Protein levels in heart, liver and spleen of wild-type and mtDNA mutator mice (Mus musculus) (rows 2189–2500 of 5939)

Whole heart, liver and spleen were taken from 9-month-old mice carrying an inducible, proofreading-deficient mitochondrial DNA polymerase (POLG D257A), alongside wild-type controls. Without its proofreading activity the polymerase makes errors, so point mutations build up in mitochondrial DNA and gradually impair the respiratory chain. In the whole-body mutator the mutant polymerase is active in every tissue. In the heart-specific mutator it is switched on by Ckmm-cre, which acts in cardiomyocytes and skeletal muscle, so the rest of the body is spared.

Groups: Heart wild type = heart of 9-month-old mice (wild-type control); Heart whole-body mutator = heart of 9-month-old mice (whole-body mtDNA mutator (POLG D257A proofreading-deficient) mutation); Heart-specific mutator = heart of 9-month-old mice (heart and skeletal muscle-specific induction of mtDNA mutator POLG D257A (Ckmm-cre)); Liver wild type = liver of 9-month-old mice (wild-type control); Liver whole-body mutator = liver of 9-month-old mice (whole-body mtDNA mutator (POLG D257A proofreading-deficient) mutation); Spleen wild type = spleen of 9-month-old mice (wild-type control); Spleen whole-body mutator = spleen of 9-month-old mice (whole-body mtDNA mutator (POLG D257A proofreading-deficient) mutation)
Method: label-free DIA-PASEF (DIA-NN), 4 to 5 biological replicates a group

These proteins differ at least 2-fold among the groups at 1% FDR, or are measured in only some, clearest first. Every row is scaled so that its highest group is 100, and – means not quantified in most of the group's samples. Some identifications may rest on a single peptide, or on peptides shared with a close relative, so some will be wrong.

gene	accession	protein_name	Heart wild type	Heart whole-body mutator	Heart-specific mutator	Liver wild type	Liver whole-body mutator	Spleen wild type	Spleen whole-body mutator
Fus	P56959	RNA-binding protein FUS	20	24	19	28	31	100	86
Rpl18a	P62717	Large ribosomal subunit protein eL20	32	30	30	100	88	51	86
Psip1	Q99JF8	PC4 and SFRS1-interacting protein	23	28	29	43	37	100	89
Snrnp70	Q62376	U1 small nuclear ribonucleoprotein 70 kDa	30	34	32	53	58	96	100
Sumo1	P63166	Small ubiquitin-related modifier 1	22	25	25	26	26	100	70
Sumo2	P61957	Small ubiquitin-related modifier 2	36	34	35	19	22	100	83
Rab3ip	Q68EF0	Rab-3A-interacting protein	93	91	100	49	43	18	–
Tubb5	P99024	Tubulin beta-5 chain	29	32	28	27	31	79	100
Prdx1	P35700	Peroxiredoxin-1	33	34	34	100	98	35	30
Ggt1	Q60928	Glutathione hydrolase 1 proenzyme	–	21	–	100	–	17	19
Iigp1c	Q3UED7	Interferon inducible GTPase 1C	–	–	–	100	92	13	16
Urod	P70697	Uroporphyrinogen decarboxylase	28	27	27	99	100	43	76
Srsf9	Q9D0B0	Serine/arginine-rich splicing factor 9	21	26	24	51	48	100	85
Tjp3	Q9QXY1	Tight junction protein ZO-3	–	–	–	100	93	15	–
Eif4a2	P10630	Eukaryotic initiation factor 4A-II	95	68	85	100	81	43	28
Tap2	P36371	Antigen peptide transporter 2	20	21	21	38	46	100	55
Sf1	Q64213	Splicing factor 1	25	25	31	41	48	100	100
Q0VG49	Q0VG49	Uncharacterized protein C15orf61 homolog	88	100	95	32	33	–	22
Cybc1	Q3TYS2	Cytochrome b-245 chaperone 1	25	28	26	26	33	100	67
Abtb3	Q6GQW0	Ankyrin repeat- and BTB/POZ domain-containing protein 3	100	85	94	11	9	–	–
Blvra	Q9CY64	Biliverdin reductase A	32	31	33	36	38	83	100
Thrap3	Q569Z6	Thyroid hormone receptor-associated protein 3	22	22	23	42	43	95	100
Q5EBG8	Q5EBG8	Uncharacterized protein C1orf50 homolog	25	16	26	100	93	20	17
Septin9	Q80UG5	Septin-9	30	37	37	63	61	100	91
Snrpn	P63163	Small nuclear ribonucleoprotein-associated protein N	26	28	29	58	60	98	100
Rps17	P63276	Small ribosomal subunit protein eS17	36	33	35	100	93	45	76
Ncbp1	Q3UYV9	Nuclear cap-binding protein subunit 1	28	32	30	54	52	95	100
Dars2	Q8BIP0	Aspartate--tRNA ligase, mitochondrial	93	95	100	32	41	32	51
Taf9b	Q6NZA9	Transcription initiation factor TFIID subunit 9B	26	30	28	48	49	100	86
Tor1aip2	Q8BYU6	Torsin-1A-interacting protein 2	35	36	37	100	97	24	32
Klkb1	P26262	Plasma kallikrein	100	80	96	96	92	42	27
Ptprf	A2A8L5	Receptor-type tyrosine-protein phosphatase F	–	–	–	100	80	23	17
Tmcc2	Q80W04	Transmembrane and coiled-coil domains protein 2	26	29	29	13	18	37	100
Naaa	Q9D7V9	N-acylethanolamine-hydrolyzing acid amidase	28	26	30	23	25	100	48
Rpl36	P47964	Large ribosomal subunit protein eL36	29	25	31	100	87	44	64
Slc66a3	Q8C6U2	Solute carrier family 66 member 3	17	18	15	–	–	100	62
Surf1	P09925	Surfeit locus protein 1	87	95	100	66	80	25	50
Rpl28	P41105	Large ribosomal subunit protein eL28	26	29	29	100	88	61	84
Arf4	P61750	ADP-ribosylation factor 4	33	38	28	100	98	80	67
Cd99l2	Q8BIF0	CD99 antigen-like protein 2	100	61	77	32	35	25	23
Fhip2a	Q8CDM8	FHF complex subunit HOOK interacting protein 2A	33	39	31	89	100	48	53
Gal3st4	E9Q7N6	Galactose-3-O-sulfotransferase 4	100	63	98	24	19	–	–
Sf3a1	Q8K4Z5	Splicing factor 3A subunit 1	31	35	36	53	56	91	100
Eno1	P17182	Alpha-enolase	33	41	35	80	100	36	33
Hpx	Q91X72	Hemopexin	95	100	82	42	56	25	27
Ncf4	P97369	Neutrophil cytosol factor 4	–	15	–	14	24	100	99
Casp7	P97864	Caspase-7	21	31	30	100	98	57	73
Ccar2	Q8VDP4	Cell cycle and apoptosis regulator protein 2	25	28	26	50	46	100	75
Mrpl10	Q3TBW2	Large ribosomal subunit protein uL10m	87	100	94	61	82	17	29
Lyrm2	Q8R033	LYR motif-containing protein 2	98	100	86	30	31	21	30
Smarce1	O54941	SWI/SNF-related matrix-associated actin-dependent regulator of chromatin subfamily E member 1	26	28	31	45	38	95	100
Dpysl2	O08553	Dihydropyrimidinase-related protein 2	84	100	82	29	33	89	46
Zc3hav1	Q3UPF5	Zinc finger CCCH-type antiviral protein 1	34	34	32	90	86	100	97
Cenpv	Q9CXS4	Centromere protein V	52	43	51	74	100	23	25
Fkbp1a	P26883	Peptidyl-prolyl cis-trans isomerase FKBP1A	80	100	90	31	38	38	24
Cstf2	Q8BIQ5	Cleavage stimulation factor subunit 2	22	22	22	38	36	100	80
Alas1	Q8VC19	5-aminolevulinate synthase, non-specific, mitochondrial	100	64	89	41	83	20	26
Rab5c	P35278	Ras-related protein Rab-5C	32	37	38	60	61	99	100
Dbi	P31786	Acyl-CoA-binding protein	47	32	38	96	100	20	18
Hdhd5	Q91WM2	Haloacid dehalogenase-like hydrolase domain-containing 5	81	100	96	76	100	34	32
Yif1a	Q91XB7	Protein YIF1A	53	53	51	100	93	27	31
Plin5	Q8BVZ1	Perilipin-5	100	84	91	21	20	–	–
Psmb6	Q60692	Proteasome subunit beta type-6	43	47	46	99	100	24	29
Naxe	Q8K4Z3	NAD(P)H-hydrate epimerase	95	100	95	66	70	33	30
Actr2	P61161	Actin-related protein 2	28	28	29	48	59	100	82
P2rx4	Q9JJX6	P2X purinoceptor 4	24	30	27	49	58	100	81
Eif4e3	Q9DBB5	Eukaryotic translation initiation factor 4E type 3	87	80	100	–	17	35	22
Amfr	Q9R049	E3 ubiquitin-protein ligase AMFR	33	31	33	100	99	34	60
Trex1	Q91XB0	Three-prime repair exonuclease 1	19	19	17	40	47	100	64
Txnip	Q8BG60	Thioredoxin-interacting protein	74	100	84	25	40	43	21
Nelfe	P19426	Negative elongation factor E	19	27	25	41	46	95	100
Rps10	P63325	Small ribosomal subunit protein eS10	29	29	34	100	93	51	74
Wdr55	Q9CX97	WD repeat-containing protein 55	–	24	25	37	38	68	100
Casp6	O08738	Caspase-6	29	50	28	84	98	100	73
Sec11a	Q9R0P6	Signal peptidase complex catalytic subunit SEC11A	24	31	29	100	85	60	47
Pfkp	Q9WUA3	ATP-dependent 6-phosphofructokinase, platelet type	73	100	59	20	23	65	70
Nop9	Q8BMC4	Nucleolar protein 9	24	27	18	37	38	82	100
Rpl10	Q6ZWV3	Large ribosomal subunit protein uL16	30	32	34	100	93	53	90
Metap1d	Q9CPW9	Methionine aminopeptidase 1D, mitochondrial	76	100	96	66	86	21	30
Prkg1	P0C605	cGMP-dependent protein kinase 1	96	100	88	26	33	51	52
Rab4b	Q91ZR1	Ras-related protein Rab-4B	33	40	32	41	37	100	72
Rbm39	Q8VH51	RNA-binding protein 39	34	35	33	53	52	100	99
Sgce	O70258	Epsilon-sarcoglycan	53	65	51	18	22	96	100
Dok1	P97465	Docking protein 1	–	24	12	30	25	82	100
Akr1c18	Q8K023	Aldo-keto reductase family 1 member C18	100	93	82	13	17	–	–
Glyr1	Q922P9	Cytokine-like nuclear factor N-PAC	31	32	34	55	56	100	65
Hnf4a	P49698	Hepatocyte nuclear factor 4-alpha	–	–	–	100	84	–	18
Sh3glb1	Q9JK48	Endophilin-B1	98	100	96	35	36	89	94
Tmem33	Q9CR67	Transmembrane protein 33	40	35	35	100	87	28	38
Mef2d	Q63943	Myocyte-specific enhancer factor 2D	64	57	64	24	25	100	67
Gadd45gip1	Q9CR59	Large ribosomal subunit protein mL64	68	100	68	37	45	18	24
Rasal1	Q9Z268	RasGAP-activating-like protein 1	70	100	80	27	25	34	21
Nudt21	Q9CQF3	Cleavage and polyadenylation specificity factor subunit 5	32	31	31	57	61	100	90
Rbks	Q8R1Q9	Ribokinase	32	27	32	92	100	47	50
Kel	Q9EQF2	Kell blood group glycoprotein homolog	44	22	34	28	22	76	100
Ccdc127	Q3TC33	Coiled-coil domain-containing protein 127	100	90	84	37	46	26	29
Tamm41	Q3TUH1	Phosphatidate cytidylyltransferase, mitochondrial	82	100	85	33	42	37	50
Septin8	Q8CHH9	Septin-8	61	76	63	29	37	82	100
Rps2	P25444	Small ribosomal subunit protein uS5	33	31	34	100	97	63	82
Srsf5	O35326	Serine/arginine-rich splicing factor 5	25	31	30	67	55	100	87
Rpl10a	P53026	Large ribosomal subunit protein uL1	35	33	34	100	91	61	84
Ppp4c	P97470	Serine/threonine-protein phosphatase 4 catalytic subunit	32	41	35	82	95	86	100
Txn2	P97493	Thioredoxin, mitochondrial	59	70	100	33	40	14	18
Alyref	O08583	THO complex subunit 4	25	29	25	42	41	100	99
Rbm42	Q91V81	RNA-binding protein 42	15	17	27	58	54	100	77
Rpl15	Q9CZM2	Large ribosomal subunit protein eL15	36	34	35	100	90	65	80
mKIAA0410	Q6ZQC2	MKIAA0410 protein	88	94	100	–	22	–	–
Clpp	O88696	ATP-dependent Clp protease proteolytic subunit, mitochondrial	100	85	87	63	68	27	39
Pisd	Q8BSF4	Phosphatidylserine decarboxylase proenzyme, mitochondrial	70	82	79	72	100	20	40
Mrpl42	Q9CPV3	Large ribosomal subunit protein mL42	84	100	84	47	62	25	41
Ddx42	Q810A7	ATP-dependent RNA helicase DDX42	36	34	38	54	56	100	100
Gtf2f1	Q3THK3	General transcription factor IIF subunit 1	18	18	18	30	34	82	100
Nrp1	P97333	Neuropilin-1	89	100	89	31	33	34	32
Ces3b	Q8VCU1	Carboxylesterase 3B	–	–	–	100	53	19	2
Znf593	Q9DB42	Zinc finger protein 593	–	21	15	29	32	100	78
Tmem30a	Q8VEK0	Cell cycle control protein 50A	22	22	24	100	84	25	23
Aldoart1	A6ZI46	Fructose-bisphosphate aldolase	100	92	74	21	–	26	14
Ppm1l	Q8BHN0	Protein phosphatase 1L	95	86	100	81	78	24	38
Ttc7b	E9Q6P5	Tetratricopeptide repeat protein 7B	100	87	95	41	40	30	29
Rcan1	Q9JHG6	Calcipressin-1	94	100	88	–	–	25	33
Prr14	Q7TPN9	Proline-rich protein 14	24	24	23	31	31	100	69
Mlf2	Q99KX1	Myeloid leukemia factor 2	85	70	100	29	26	22	27
Islr	Q6GU68	Immunoglobulin superfamily containing leucine-rich repeat protein	100	79	82	29	25	68	47
Cpe	Q00493	Carboxypeptidase E	86	79	100	–	–	26	15
Cmya5	Q70KF4	Cardiomyopathy-associated protein 5	100	85	90	22	23	23	10
Dbr1	Q923B1	Lariat debranching enzyme	23	28	37	75	69	100	92
FBPase 1	Q9JHT8	Fructose-1,6-bisphosphatase	–	–	–	100	81	–	11
Mrpl22	Q8BU88	Large ribosomal subunit protein uL22m	86	100	85	54	67	23	36
H2-Eb1	P18468	H-2 class II histocompatibility antigen, I-A beta chain	–	–	18	10	8	100	28
Slc1a5	P51912	Neutral amino acid transporter B(0)	–	16	–	10	–	60	100
Itih2	Q61703	Inter-alpha-trypsin inhibitor heavy chain H2	77	100	83	87	97	28	33
Ankrd44	B2RXR6	Serine/threonine-protein phosphatase 6 regulatory ankyrin repeat subunit B	30	29	28	23	23	100	62
Lyrm1	Q9CQB7	LYR motif-containing protein 1	83	70	100	31	34	–	18
Smc1a	Q9CU62	Structural maintenance of chromosomes protein 1A	34	35	33	52	51	100	98
Gng2	P63213	Guanine nucleotide-binding protein G(I)/G(S)/G(O) subunit gamma-2	20	37	29	19	15	100	64
Gatc	Q8CBY0	Glutamyl-tRNA(Gln) amidotransferase subunit C, mitochondrial	100	89	91	21	23	21	28
Siglec1	Q62230	Sialoadhesin	22	32	40	29	100	87	90
Dkc1	Q9ESX5	H/ACA ribonucleoprotein complex subunit DKC1	31	28	30	71	71	100	99
Th	P24529	Tyrosine 3-monooxygenase	85	100	80	19	18	39	19
Tubb2a	Q7TMM9	Tubulin beta-2A chain	26	32	27	100	78	45	40
Hnrnph1	O35737	Heterogeneous nuclear ribonucleoprotein H	38	35	35	49	47	98	100
Uqcc4	Q6RUT7	Ubiquinol-cytochrome c reductase complex assembly factor 4	85	92	100	39	40	24	20
Tf	Q921I1	Serotransferrin	82	100	67	49	65	26	27
Dnajc8	Q6NZB0	DnaJ homolog subfamily C member 8	32	35	32	25	26	100	87
Arhgap15	Q811M1	Rho GTPase-activating protein 15	–	–	–	20	18	100	73
Cyba	Q61462	Cytochrome b-245 light chain	–	19	15	34	50	100	94
Srsf1	Q6PDM2	Serine/arginine-rich splicing factor 1	21	24	24	44	43	100	85
Vps13d	B1ART1	Vacuolar protein sorting 13D	100	99	96	77	75	32	35
Scrn1	Q9CZC8	Secernin-1	31	37	30	100	–	26	24
Ptpa	P58389	Serine/threonine-protein phosphatase 2A activator	34	39	34	35	30	100	89
Gtf2a1	Q99PM3	Transcription initiation factor IIA subunit 1	13	13	16	20	19	100	97
Gng11	P61953	Guanine nucleotide-binding protein G(I)/G(S)/G(O) subunit gamma-11	78	100	87	23	20	65	43
Erg28	Q9ERY9	Ergosterol biosynthetic protein 28 homolog	–	–	–	88	100	21	21
Tbl2	Q9R099	Transducin beta-like protein 2	39	31	38	100	83	40	32
Mrpl50	Q8VDT9	Large ribosomal subunit protein mL50	71	100	72	40	47	22	29
Ear1	P97426	Eosinophil cationic protein 1	–	–	–	6	–	100	55
Cpb2	Q9JHH6	Carboxypeptidase B2	95	100	93	84	76	43	25
Naalad2	Q9CZR2	N-acetylated-alpha-linked acidic dipeptidase 2	67	100	70	29	32	34	28
Dip2c	B2RQ71	Dip2c protein	100	93	95	45	42	36	33
Topbp1	Q6ZQF0	DNA topoisomerase 2-binding protein 1	100	90	78	35	25	22	25
Tpd52	Q62393	Tumor protein D52	16	19	14	18	19	100	68
Mtrf1l	Q8BJU9	Peptide chain release factor 1-like, mitochondrial	93	96	100	44	53	27	30
Tafazzin	Q91WF0	Tafazzin	100	81	80	–	29	22	–
Cplx2	P84086	Complexin-2	61	64	55	–	16	100	100
Eif4a1	P60843	Eukaryotic initiation factor 4A-I	39	41	38	100	89	71	93
Rrp15	Q9CYX7	RRP15-like protein	17	23	18	30	31	81	100
Apoe	P08226	Apolipoprotein E	21	21	24	100	88	18	15
Tsn	Q62348	Translin	32	40	35	55	54	100	89
Hmgb3	O54879	High mobility group protein B3	34	36	37	26	26	57	100
Idnk	Q8R0J8	Probable gluconokinase	–	–	–	100	89	30	13
Ddx18	Q8K363	ATP-dependent RNA helicase DDX18	25	21	27	35	35	63	100
Slc2a3	P32037	Solute carrier family 2, facilitated glucose transporter member 3	11	24	–	–	11	39	100
Arhgef2	Q60875	Rho guanine nucleotide exchange factor 2	33	35	34	21	24	72	100
Igfals	P70389	Insulin-like growth factor-binding protein complex acid labile subunit	100	77	84	88	79	41	25
Pet117	P0DJF2	Protein PET117 homolog, mitochondrial	80	100	88	40	37	18	27
Mff	Q6PCP5	Mitochondrial fission factor	100	94	91	30	28	50	41
Rpl27	P61358	Large ribosomal subunit protein eL27	32	34	35	100	89	61	93
Tmem70	Q921N7	Transmembrane protein 70, mitochondrial	100	96	91	50	50	22	28
Cd82	P40237	CD82 antigen	24	18	24	75	81	98	100
Prpf3	Q922U1	U4/U6 small nuclear ribonucleoprotein Prp3	28	32	36	46	48	91	100
Agrn	A2ASQ1	Agrin	90	100	93	40	37	28	26
Smarca5	Q91ZW3	SWI/SNF-related matrix-associated actin-dependent regulator of chromatin subfamily A member 5	33	35	30	38	41	100	96
Cyp2c70	Q91W64	Cytochrome P450 2C70	–	–	–	100	90	–	6
Srrm1	Q52KI8	Serine/arginine repetitive matrix protein 1	27	24	29	52	57	82	100
Bicd2	Q921C5	Protein bicaudal D homolog 2	100	92	88	35	26	55	73
Phka2	Q8BWJ3	Phosphorylase b kinase regulatory subunit alpha, liver isoform	40	35	39	100	100	27	28
Man1a1	P45700	Mannosyl-oligosaccharide 1,2-alpha-mannosidase IA	32	27	24	100	94	62	32
Pakap	O54931	PALM2-AKAP2 fusion protein	76	100	74	24	25	45	40
Sgpl1	Q8R0X7	Sphingosine-1-phosphate lyase 1	34	35	34	100	88	66	55
Slc25a35	Q5SWT3	Solute carrier family 25 member 35	99	65	100	30	26	33	36
Hmgn2	P09602	Non-histone chromosomal protein HMG-17	30	28	34	16	15	100	68
Afm	O89020	Afamin	90	100	98	45	43	30	22
Raly	Q64012	RNA-binding protein Raly	36	30	30	39	43	100	98
C5	P06684	Complement C5	93	85	100	69	77	36	28
Actg1	P63260	Actin, cytoplasmic 2	95	98	100	31	35	52	44
Rp2	Q9EPK2	Protein XRP2	41	38	30	29	34	100	70
Pars2	Q8CFI5	Probable proline--tRNA ligase, mitochondrial	80	100	94	33	56	28	34
Rpl27a	P14115	Large ribosomal subunit protein uL15	32	31	32	100	95	55	80
Add2	Q9QYB8	Beta-adducin	55	50	56	32	20	66	100
Rasgrp2	Q9QUG9	RAS guanyl-releasing protein 2	20	25	22	17	21	86	100
Hdac1	O09106	Histone deacetylase 1	36	32	32	45	48	93	100
Ctsb	P10605	Cathepsin B	34	32	36	57	75	82	100
Mydgf	Q9CPT4	Myeloid-derived growth factor	34	30	28	100	85	68	61
Baiap2	Q8BKX1	BAR/IMD domain-containing adapter protein 2	23	18	22	100	91	24	20
Stk24	Q99KH8	Serine/threonine-protein kinase 24	47	56	45	33	34	100	81
Dnajc25	A2ALW5	DnaJ homolog subfamily C member 25	64	66	75	100	87	27	31
Cdc5l	Q6A068	Cell division cycle 5-like protein	33	33	35	50	48	100	92
Srsf2	Q62093	Serine/arginine-rich splicing factor 2	24	26	24	49	47	100	96
Gmfg	Q9ERL7	Glia maturation factor gamma	–	–	–	20	18	100	59
Tomm40	Q9QYA2	Mitochondrial import receptor subunit TOM40 homolog	93	98	100	55	55	24	34
F2	P19221	Prothrombin	92	100	97	87	86	42	33
Elavl1	P70372	ELAV-like protein 1	33	35	33	51	54	100	93
Erp44	Q9D1Q6	Endoplasmic reticulum resident protein 44	31	32	31	100	99	51	48
Arhgef17	Q80U35	Rho guanine nucleotide exchange factor 17	98	87	100	38	33	79	63
C6EQG6	C6EQG6	ASL1/Ifi205 fusion protein	24	25	21	28	38	100	77
Rps3	P62908	Small ribosomal subunit protein uS3	34	34	33	100	91	70	100
Igkv5-39	A0A075B5M7	Immunoglobulin kappa variable 5-39	42	6	54	48	4	100	36
Rpl19	P84099	Large ribosomal subunit protein eL19	37	40	38	100	90	65	97
Gch1	Q05915	GTP cyclohydrolase 1	–	–	–	98	100	18	32
Dhrs7c	Q8CHS7	Dehydrogenase/reductase SDR family member 7C	90	100	90	30	31	14	–
Capza1	P47753	F-actin-capping protein subunit alpha-1	22	24	23	29	30	100	68
Pus10	Q9D3U0	tRNA pseudouridine synthase Pus10	20	20	17	51	57	71	100
Sf3b1	Q99NB9	Splicing factor 3B subunit 1	31	31	30	53	53	93	100
Irak4	Q8R4K2	Interleukin-1 receptor-associated kinase 4	27	33	30	47	60	100	73
Rbm14	Q8C2Q3	RNA-binding protein 14	33	33	33	68	61	100	66
Vmp1	Q99KU0	Vacuole membrane protein 1	52	44	47	97	100	30	44
Prkcsh	O08795	Glucosidase 2 subunit beta	17	20	19	100	97	70	75
Rps6	P62754	Small ribosomal subunit protein eS6	34	34	36	100	91	58	87
Pex10	B1AUE5	Peroxisome biogenesis factor 10	72	51	61	100	96	–	20
Kank3	Q9Z1P7	KN motif and ankyrin repeat domain-containing protein 3	89	100	87	28	35	60	49
Ptk2b	Q9QVP9	Protein-tyrosine kinase 2-beta	30	24	24	29	30	100	56
Antkmt	Q501J2	Adenine nucleotide translocase lysine N-methyltransferase	100	95	95	35	47	26	49
Rps5	P97461	Small ribosomal subunit protein uS7	32	37	32	100	96	60	85
Prkacb	P68181	cAMP-dependent protein kinase catalytic subunit beta	99	87	100	40	32	43	39
Arhgef10l	A2AWP8	Rho guanine nucleotide exchange factor 10-like protein	94	83	100	83	83	28	34
Fubp3	A2AJ72	Far upstream element (FUSE) binding protein 3	37	40	40	80	83	79	100
Myl6b	Q8CI43	Myosin light chain 6B	100	91	95	26	21	36	31
Rack1	P68040	Small ribosomal subunit protein RACK1	39	35	36	100	100	61	87
Snx9	Q91VH2	Sorting nexin-9	38	44	39	76	76	100	79
Mfn2	Q80U63	Mitofusin-2	100	84	83	94	90	29	34
Rpl34	Q9D1R9	Large ribosomal subunit protein eL34	34	36	33	100	98	55	72
Lin7a	Q8JZS0	Protein lin-7 homolog A	23	30	42	100	89	13	14
Csf1r	P09581	Macrophage colony-stimulating factor 1 receptor	29	33	31	37	44	100	89
Ermp1	Q3UVK0	Endoplasmic reticulum metallopeptidase 1	39	37	40	100	80	82	91
Nos1ap	Q9D3A8	Carboxyl-terminal PDZ ligand of neuronal nitric oxide synthase protein	100	79	93	37	38	21	20
Hk3	Q3TRM8	Hexokinase-3	17	11	18	23	37	76	100
Mast4	Q811L6	Microtubule-associated serine/threonine-protein kinase 4	80	79	75	29	30	100	88
Ptpn11	P35235	Tyrosine-protein phosphatase non-receptor type 11	92	100	85	35	33	48	54
Cirbp	P60824	Cold-inducible RNA-binding protein	32	46	32	21	29	100	59
Mylk	Q6PDN3	Myosin light chain kinase, smooth muscle	28	31	29	27	29	100	88
Creld1	Q91XD7	Protein disulfide isomerase Creld1	65	57	61	100	93	27	33
Sec13	Q9D1M0	Protein SEC13 homolog	40	38	38	100	90	51	48
Ddx47	Q9CWX9	Probable ATP-dependent RNA helicase DDX47	21	25	29	42	38	90	100
Axl	Q00993	Tyrosine-protein kinase receptor UFO	–	–	–	16	31	98	100
Aplp2	Q06335	Amyloid beta precursor like protein 2	100	76	83	37	29	27	39
Cmpk1	Q9DBP5	UMP-CMP kinase	28	30	31	100	86	66	51
Pigr	O70570	Polymeric immunoglobulin receptor	23	14	12	100	95	31	5
Naglu	O54752	Alpha-N-acetylglucosaminidase	34	30	30	100	88	82	70
Fcer1g	P20491	High affinity immunoglobulin epsilon receptor subunit gamma	–	14	–	17	30	71	100
Cdo1	P60334	Cysteine dioxygenase type 1	–	–	7	100	36	–	–
C8a	Q8K182	Complement component C8 alpha chain	66	41	58	100	63	31	12
Rpl13a	P19253	Large ribosomal subunit protein uL13	33	31	31	96	92	63	100
Nrm	Q8VC65	Nurim	59	54	58	23	24	100	93
S100b	P50114	Protein S100-B	100	98	89	–	–	29	21
Fxn	O35943	Frataxin, mitochondrial	98	100	81	37	41	15	24
Slc25a29	Q8BL03	Mitochondrial basic amino acids transporter	93	59	100	–	14	–	16
Pdxk	Q8K183	Pyridoxal kinase	34	38	34	100	93	47	43
Slc6a2	O55192	Sodium-dependent noradrenaline transporter	100	70	88	–	–	27	15
C3	P01027	Complement C3	54	92	67	65	100	27	31
Lta4h	P24527	Leukotriene A-4 hydrolase	33	36	34	58	50	100	81
Sh3bgrl2	Q8BG73	SH3 domain-binding glutamic acid-rich-like protein 2	25	23	27	100	85	57	45
Mrps31	Q61733	Small ribosomal subunit protein mS31	80	100	78	56	58	21	34
Cyp2c55	Q9D816	Cytochrome P450 2C55	95	93	100	39	36	–	7
Atp8a1	P70704	Phospholipid-transporting ATPase IA	97	79	98	27	38	84	100
Rbl2	Q64700	Retinoblastoma-like protein 2	64	100	59	18	23	15	13
Rab17	P35292	Ras-related protein Rab-17	–	–	–	77	100	22	20
Pkp4	Q68FH0	Plakophilin-4	97	100	95	65	62	28	24
Hnrnpul2	Q00PI9	Heterogeneous nuclear ribonucleoprotein U-like protein 2	32	31	29	50	52	100	75
Yipf5	Q9EQQ2	Protein YIPF5	25	25	27	97	100	51	56
Pum3	Q8BKS9	Pumilio homolog 3	25	35	25	50	49	83	100
Lama5	Q61001	Laminin subunit alpha-5	78	80	100	15	16	20	15
Snap47	Q8R570	Synaptosomal-associated protein 47	50	49	60	100	81	30	26
Eif4a3	Q91VC3	Eukaryotic initiation factor 4A-III	32	34	32	53	57	100	97
Fcrl5	Q68SN8	Fc receptor-like protein 5	–	–	–	100	–	21	14
Gsn	P13020	Gelsolin	65	55	62	26	24	100	76
Sarnp	Q9D1J3	SAP domain-containing ribonucleoprotein	19	21	17	22	22	100	48
Abca9	Q8K449	ATP-binding cassette sub-family A member 9	88	83	77	27	23	100	66
Alcam	Q61490	CD166 antigen	–	13	14	100	86	28	18
Ss18	Q62280	Protein SSXT	–	–	–	20	16	100	66
Arap1	Q4LDD4	Arf-GAP with Rho-GAP domain, ANK repeat and PH domain-containing protein 1	20	24	23	42	44	100	72
Jchain	P01592	Immunoglobulin J chain	20	8	22	20	8	100	18
Emc6	Q9CQW0	ER membrane protein complex subunit 6	54	51	49	92	100	26	34
Grb10	Q60760	Growth factor receptor-bound protein 10	37	32	29	–	18	15	100
Camk1	Q91YS8	Calcium/calmodulin-dependent protein kinase type 1	100	90	95	37	37	68	71
Ostf1	Q62422	Osteoclast-stimulating factor 1	27	31	27	47	53	100	92
Uba2	Q9Z1F9	SUMO-activating enzyme subunit 2	33	34	32	38	47	97	100
Kif1b	Q60575	Kinesin-like protein KIF1B	86	87	100	79	75	42	34
Slc33a1	Q99J27	Acetyl-coenzyme A transporter 1	–	–	20	100	71	34	31
Mrm1	Q99J25	rRNA methyltransferase 1, mitochondrial	92	100	100	–	21	34	54
Ufl1	Q8CCJ3	E3 UFM1-protein ligase 1	36	35	38	100	79	50	39
Alg5	Q9DB25	Dolichyl-phosphate beta-glucosyltransferase	31	31	32	94	100	54	49
Bet1	O35623	BET1 homolog	26	21	22	100	85	24	36
Cd68	P31996	Macrosialin	–	16	–	8	20	100	72
Gsto1	O09131	Glutathione S-transferase omega-1	90	100	85	49	53	29	38
Prnp	P04925	Major prion protein	100	95	86	28	27	58	41
Git2	Q9JLQ2	ARF GTPase-activating protein GIT2	41	45	43	30	32	100	72
Q3TQI7	Q3TQI7	Splicing factor C9orf78 homolog	23	21	27	31	29	100	77
Tardbp	Q921F2	TAR DNA-binding protein 43	33	35	34	54	56	100	90
Nampt	Q99KQ4	Nicotinamide phosphoribosyltransferase	100	75	96	50	52	30	41
Myo1f	P70248	Unconventional myosin-If	19	17	17	15	24	100	80
Rpl5	P47962	Large ribosomal subunit protein uL18	40	37	38	100	93	59	99
Pacc1	Q9D771	Proton-activated chloride channel	19	22	21	15	20	100	92